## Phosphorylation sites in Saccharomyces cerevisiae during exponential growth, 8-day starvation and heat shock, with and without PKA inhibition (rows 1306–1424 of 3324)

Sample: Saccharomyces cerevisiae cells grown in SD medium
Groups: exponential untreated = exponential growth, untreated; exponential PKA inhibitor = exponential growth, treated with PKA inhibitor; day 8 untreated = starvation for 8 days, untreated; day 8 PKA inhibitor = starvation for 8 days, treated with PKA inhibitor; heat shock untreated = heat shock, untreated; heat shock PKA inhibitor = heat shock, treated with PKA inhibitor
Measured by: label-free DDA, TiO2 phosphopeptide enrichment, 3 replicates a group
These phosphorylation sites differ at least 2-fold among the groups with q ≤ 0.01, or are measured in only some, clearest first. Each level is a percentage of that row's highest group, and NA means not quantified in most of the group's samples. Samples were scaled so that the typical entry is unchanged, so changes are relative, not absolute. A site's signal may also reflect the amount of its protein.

| Symbol | Site | Accession | Name | exponential untreated | exponential PKA inhibitor | day 8 untreated | day 8 PKA inhibitor | heat shock untreated | heat shock PKA inhibitor |
| --- | --- | --- | --- | --- | --- | --- | --- | --- | --- |
| BAP3 | S64 | P41815 | Valine amino-acid permease | NA | NA | 100 | 25 | 13 | NA |
| NOT3 | S348 | P06102 | General negative regulator of transcription subunit 3 | NA | 11 | 100 | 21 | 69 | 49 |
| HBT1 | S793 | Q07653 | Protein HBT1 | NA | NA | 60 | 100 | NA | 17 |
| UME6 | S475 | P39001 | Transcriptional regulatory protein UME6 | 19 | 33 | 56 | 100 | 13 | 17 |
| RPS13 | S14 | P05756 | Small ribosomal subunit protein uS15 | NA | 20 | 40 | 100 | 14 | 14 |
| AIM21 | S167 | P40563 | Altered inheritance of mitochondria protein 21 | 21 | 25 | 53 | 100 | 46 | 53 |
| UBP2 | S917 | Q01476 | Ubiquitin carboxyl-terminal hydrolase 2 | 49 | NA | NA | 100 | NA | 13 |
| SEC31 | S980 | P38968 | Protein transport protein SEC31 | 57 | 72 | NA | 100 | 11 | 18 |
| SNG1 | T91 | P46950 | Nitrosoguanidine resistance protein SNG1 | 56 | 84 | 18 | 23 | 59 | 100 |
| CNM67 | S85 | P53865 | Chaotic nuclear migration protein 67 | 100 | 65 | NA | NA | 22 | 14 |
| RAX1 | S10 | Q08760 | Bud site selection protein RAX1 | 100 | 59 | NA | 14 | NA | 42 |
| PLP1 | S224 and/or S226 | Q04004 | Phosducin-like protein 1 | 21 | 30 | 100 | 38 | 52 | 27 |
| SCP160 | S1124 | P06105 | Protein SCP160 | NA | NA | 100 | 72 | 16 | NA |
| GIP3 | T264 | Q03016 | GLC7-interacting protein 3 | 100 | NA | 90 | 15 | NA | NA |
| SAC6 | S129 | P32599 | Fimbrin | NA | 25 | 100 | 66 | 13 | 24 |
| ISW2 | T1075 | Q08773 | ISWI chromatin-remodeling complex ATPase ISW2 | NA | NA | 100 | 13 | NA | 16 |
| BNI5 | T257 | P53890 | Bud neck protein 5 | NA | NA | 100 | NA | 9 | 14 |
| PSR1 | S110 | Q07800 | Phosphatase PSR1 | 18 | 10 | 55 | 100 | 19 | 20 |
| CPR1 | S49 | P14832 | Peptidyl-prolyl cis-trans isomerase | NA | NA | 77 | 22 | 100 | NA |
| ASK10 | S973 | P48361 | Activator of SKN7 protein 10 | 39 | 18 | 100 | 26 | 33 | 30 |
| HOB2 | T1733 | Q06116 | Protein YPR117W | NA | NA | NA | 100 | 12 | 14 |
| NNK1 | S149 | P36003 | Nitrogen network kinase 1 | 21 | 25 | 100 | 44 | 22 | 34 |
| TIF35 | S60 and/or S64 | Q04067 | Eukaryotic translation initiation factor 3 subunit G | NA | NA | 60 | 100 | 37 | 12 |
| PAR32 | S39 | Q12515 | Protein PAR32 | 100 | 45 | 15 | 31 | 26 | 15 |
| NNK1 | T68 | P36003 | Nitrogen network kinase 1 | 12 | 30 | 47 | 100 | 20 | NA |
| CAF20 | S154 | P12962 | Cap-associated protein CAF20 | 53 | 54 | 12 | 27 | 100 | 75 |
| PEX19 | S62 | Q07418 | Peroxisomal membrane protein import receptor PEX19 | 62 | 70 | 18 | 23 | 100 | 49 |
| DIG1 | S395 | Q03063 | Down-regulator of invasive growth 1 | 88 | 100 | NA | NA | NA | 20 |
| VSB1 | S37 | P53273 | Vacuolar basic amino acid transporter VSB1 | 35 | 24 | NA | NA | 100 | 92 |
| PIK1 | S605 | P39104 | Phosphatidylinositol 4-kinase PIK1 | 31 | 69 | 31 | 21 | 29 | 100 |
| FAR11 | S18 | P53917 | Factor arrest protein 11 | 91 | 47 | 100 | 57 | 23 | 21 |
| PSY4 | S434 | P38193 | Serine/threonine-protein phosphatase 4 regulatory subunit 2 | 100 | 93 | 19 | 37 | 99 | 100 |
| YAK1 | S128 | P14680 | Dual specificity protein kinase YAK1 | 20 | NA | 51 | 100 | 37 | NA |
| INO80 | S420 | P53115 | Chromatin-remodeling ATPase INO80 | NA | NA | 100 | 93 | 15 | NA |
| LIA1 | S126 | P47120 | Deoxyhypusine hydroxylase | NA | NA | 100 | 13 | 24 | 16 |
| SSA1 | S62 | P10591 | Heat shock protein SSA1 | NA | 23 | 100 | 52 | 17 | NA |
| BCP1 | T205 | Q06338 | Protein BCP1 | NA | NA | 100 | 86 | 20 | 16 |
| RTN2 | S242 | Q12443 | Reticulon-like protein 2 | NA | 13 | 41 | 100 | NA | 26 |
| AIM21 | S185 | P40563 | Altered inheritance of mitochondria protein 21 | NA | NA | 82 | 100 | 14 | 21 |
| PDR16 | S346 | P53860 | Phosphatidylinositol transfer protein PDR16 | 17 | 18 | 91 | 100 | 79 | 98 |
| OXR1 | S178 | Q08952 | Oxidation resistance protein 1 | NA | 17 | 45 | 100 | 86 | 41 |
| SPT6 | S134 | P23615 | Transcription elongation factor SPT6 | 78 | 70 | 27 | 23 | 82 | 100 |
| AGP1 | S101 | P25376 | General amino acid permease AGP1 | 22 | 15 | 100 | 31 | 62 | 41 |
| RPN5 | S295 | Q12250 | 26S proteasome regulatory subunit RPN5 | NA | NA | 100 | NA | 18 | 14 |
| BZZ1 | S472 | P38822 | Protein BZZ1 | 13 | 6 | 48 | 40 | 100 | 36 |
| YVC1 | T603 | Q12324 | Calcium channel YVC1 | NA | NA | 100 | 14 | NA | NA |
| PIN4 | S466 | P34217 | RNA-binding protein PIN4 | 90 | 100 | NA | 15 | 13 | 20 |
| ABF1 | S618 | P14164 | ARS-binding factor 1 | 20 | 17 | 14 | 26 | 46 | 100 |
| ARB1 | S43 | P40024 | ABC transporter ATP-binding protein ARB1 | 22 | 25 | 12 | 17 | 100 | 67 |
| DAM1 | S257 | P53267 | DASH complex subunit DAM1 | 79 | 100 | 16 | 24 | 14 | NA |
| PAT1 | S456 | P25644 | Deadenylation-dependent mRNA-decapping factor PAT1 | 100 | 23 | 11 | 11 | 15 | 14 |
| ECM25 | S435 | P32525 | Protein ECM25 | 63 | 100 | NA | NA | 17 | 7 |
| BCK1 | S1058 | Q01389 | Serine/threonine-protein kinase BCK1/SLK1/SSP31 | 100 | 26 | 7 | 49 | 39 | 17 |
| SLM1 | S153 | P40485 | Phosphatidylinositol 4,5-bisphosphate-binding protein SLM1 | 39 | 100 | 9 | 17 | 45 | 50 |
| VPS45 | S22 | P38932 | Vacuolar protein sorting-associated protein 45 | NA | NA | 100 | 17 | NA | NA |
| GEA2 | T313 | P39993 | ARF guanine-nucleotide exchange factor 2 | 100 | 71 | NA | 26 | 18 | 22 |
| RGA2 | S763 | Q06407 | Rho-type GTPase-activating protein 2 | 100 | 29 | 12 | 86 | 10 | 7 |
| RCN2 | S160 | Q12044 | Regulator of calcineurin 2 | 74 | 100 | 17 | 72 | 77 | 63 |
| TDA1 | S543 | Q03533 | Serine/threonine-protein kinase TDA1 | 26 | 100 | 7 | 15 | 8 | 31 |
| SHP1 | S322 | P34223 | UBX domain-containing protein 1 | 61 | 74 | 67 | 100 | 14 | 81 |
| NOT3 | S344 | P06102 | General negative regulator of transcription subunit 3 | 14 | 10 | 100 | 81 | 76 | 52 |
| CBF5 | S395 | P33322 | H/ACA ribonucleoprotein complex subunit CBF5 | 68 | 18 | 23 | NA | 100 | 15 |
| GDS1 | T363 | P41913 | Protein GDS1 | 100 | 60 | NA | NA | NA | 15 |
| PMD1 | S1309 | P32634 | Negative regulator of sporulation PMD1 | 100 | 99 | 12 | 48 | 32 | NA |
| BZZ1 | S476 | P38822 | Protein BZZ1 | 40 | 10 | NA | 100 | 37 | 26 |
| SAP155 | S64 | P43612 | SIT4-associating protein SAP155 | NA | NA | 100 | 12 | NA | NA |
| YMR196W | T1013 | Q04336 | Uncharacterized protein YMR196W | 28 | 42 | 100 | 67 | 21 | 21 |
| HRK1 | S139 | Q08732 | Serine/threonine-protein kinase HRK1 | 38 | 24 | 100 | 36 | 17 | 13 |
| TY1B-GR3 | S1095 | Q12316 | Transposon Ty1-GR3 Gag-Pol polyprotein | 78 | 51 | 6 | NA | 100 | 60 |
| OCA5 | S535 | P38738 | Oxidant-induced cell-cycle arrest protein 5 | NA | NA | 100 | 30 | 11 | NA |
| CYK3 | S354 | Q07533 | Cytokinesis protein 3 | 18 | 8 | NA | NA | 100 | 44 |
| HPR1 | S673 | P17629 | THO complex subunit HPR1 | 89 | 100 | NA | NA | 16 | 12 |
| YHR097C | S69 | P38809 | Uncharacterized protein YHR097C | 64 | 100 | 19 | 29 | 33 | 44 |
| PDR15 | S17 | Q04182 | ATP-dependent permease PDR15 | NA | 100 | NA | NA | NA | 8 |
| RSA1 | S182 | Q08932 | Ribosome assembly 1 protein | 12 | 33 | NA | 100 | NA | NA |
| PSK2 | S156 | Q08217 | Serine/threonine-protein kinase PSK2 | 100 | 16 | NA | NA | NA | NA |
| YEF3 | S1040 | P16521 | Elongation factor 3A | 18 | 23 | 100 | 12 | 68 | 49 |
| PSP2 | T298 | P50109 | Protein PSP2 | NA | NA | 100 | 17 | 10 | 20 |
| CIC1 | S359 | P38779 | Proteasome-interacting protein CIC1 | 21 | 13 | 100 | 39 | 30 | 27 |
| TEC1 | T476 | P18412 | Ty transcription activator TEC1 | 63 | 100 | NA | 19 | 11 | NA |
| VNX1 | T26 | P42839 | Low affinity vacuolar monovalent cation/H(+) antiporter | 11 | 18 | 19 | 100 | 19 | 53 |
| PIL1 | T14 | P53252 | Sphingolipid long chain base-responsive protein PIL1 | 19 | 24 | 63 | 100 | 40 | 56 |
| UAF30 | S223 | Q08747 | Upstream activation factor subunit UAF30 | 96 | 23 | NA | 8 | 100 | 50 |
| RTS3 | S51 | P53289 | Protein phosphatase type 2A regulatory subunit RTS3 | NA | 12 | 13 | 100 | 35 | 20 |
| BLM10 | S45 | P43583 | Proteasome activator BLM10 | NA | NA | 16 | 100 | NA | NA |
| DGR2 | S716 | P32330 | 2-deoxy-glucose resistant protein 2 | 100 | 100 | 14 | 67 | 29 | 25 |
| VID30 | S147 | P53076 | GID complex subunit 1 | NA | NA | 67 | 100 | NA | 15 |
| CTR1 | S369 | P49573 | Copper transport protein CTR1 | 17 | NA | 100 | NA | NA | NA |
| PAL1 | S49 | Q05518 | Protein PAL1 | 100 | 25 | 11 | 15 | 53 | 40 |
| FAR8 | T132 | Q05040 | Factor arrest protein 8 | NA | NA | 100 | 42 | 13 | 26 |
| ALY1 | S569 | P36117 | Arrestin-related trafficking adapter 6 | 100 | 75 | 14 | 19 | 78 | 40 |
| PXL1 | S485 | P36166 | Paxillin-like protein 1 | 94 | 100 | 12 | NA | 41 | 24 |
| SEC9 | S192 | P40357 | Protein transport protein SEC9 | 17 | 38 | 100 | 30 | 57 | 22 |
| EAF1 | T971 | Q06337 | Chromatin modification-related protein EAF1 | 24 | 63 | 35 | 100 | 18 | 43 |
| DNF3 | S1593 | Q12674 | Probable phospholipid-transporting ATPase DNF3 | 84 | 100 | NA | 34 | 24 | 17 |
| MSO1 | S100 | P53604 | Protein MSO1 | 40 | 44 | 71 | 100 | 12 | NA |
| IDS2 | S130 | P46958 | IME2-dependent-signaling protein | 53 | 100 | 14 | 26 | 95 | 59 |
| YGR126W | S179 | P53274 | Uncharacterized protein YGR126W | NA | NA | 28 | 100 | 11 | NA |
| SRC1 | T291 | Q03707 | Inner nuclear membrane protein SRC1 | NA | NA | 100 | 16 | 55 | NA |
| SRC1 | T287 | Q03707 | Inner nuclear membrane protein SRC1 | NA | NA | 100 | 16 | NA | NA |
| STP3 | S111 | Q05937 | Zinc finger protein STP3 | 77 | 17 | 62 | 18 | 86 | 100 |
| RSC3 | S236 | Q06639 | Chromatin structure-remodeling complex protein RSC3 | 25 | 37 | 43 | 12 | 43 | 100 |
| NAM7 | S56 | P30771 | ATP-dependent helicase NAM7 | 33 | 100 | 21 | 15 | 45 | NA |
| YMR102C | S709 | Q03177 | WD repeat-containing protein YMR102C | 57 | 100 | 19 | 11 | 90 | 68 |
| FPK1 | S414 | P53739 | Flippase kinase 1 | 100 | 28 | 52 | 19 | 45 | 25 |
| SKG3 | S684 | Q06315 | Protein SKG3 | 100 | 27 | 15 | 56 | 73 | NA |
| SKG1 | S276 | P36169 | Suppressor of lethality of KEX2 GAS1 double null mutant protein 1 | 100 | 22 | NA | NA | 61 | 14 |
| AMD1 | S138 | P15274 | AMP deaminase | 100 | 37 | 8 | 22 | 16 | NA |
| RAM1 | S38 | P22007 | Protein farnesyltransferase subunit beta | 16 | 33 | 100 | NA | 76 | 58 |
| MTR2 | T125 | P34232 | mRNA transport regulator MTR2 | 22 | 35 | 100 | 78 | 39 | 26 |
| SNQ2 | S86 | P32568 | Protein SNQ2 | 19 | 100 | NA | NA | NA | 24 |
| MRD1 | S264 | Q06106 | Multiple RNA-binding domain-containing protein 1 | 100 | 84 | 62 | 20 | 80 | 36 |
| UME6 | S645 | P39001 | Transcriptional regulatory protein UME6 | 100 | 10 | NA | NA | NA | 11 |
| ABP1 | S223 | P15891 | Actin-binding protein | 19 | 30 | 77 | 100 | 25 | 26 |
| ESF1 | S223 | Q06344 | Pre-rRNA-processing protein ESF1 | 33 | 33 | 32 | 15 | 100 | 45 |
| MAM3 | S637 | Q12296 | Protein MAM3 | 50 | 96 | 21 | 30 | 100 | 72 |
| PFK2 | S160 | P16862 | ATP-dependent 6-phosphofructokinase subunit beta | NA | NA | 100 | 11 | NA | NA |
| PDR5 | S475 | P33302 | Pleiotropic ABC efflux transporter of multiple drugs | NA | NA | NA | NA | 11 | 100 |
| SEC63 | S512 | P14906 | Protein translocation protein SEC63 | 65 | 25 | 47 | 20 | 100 | 60 |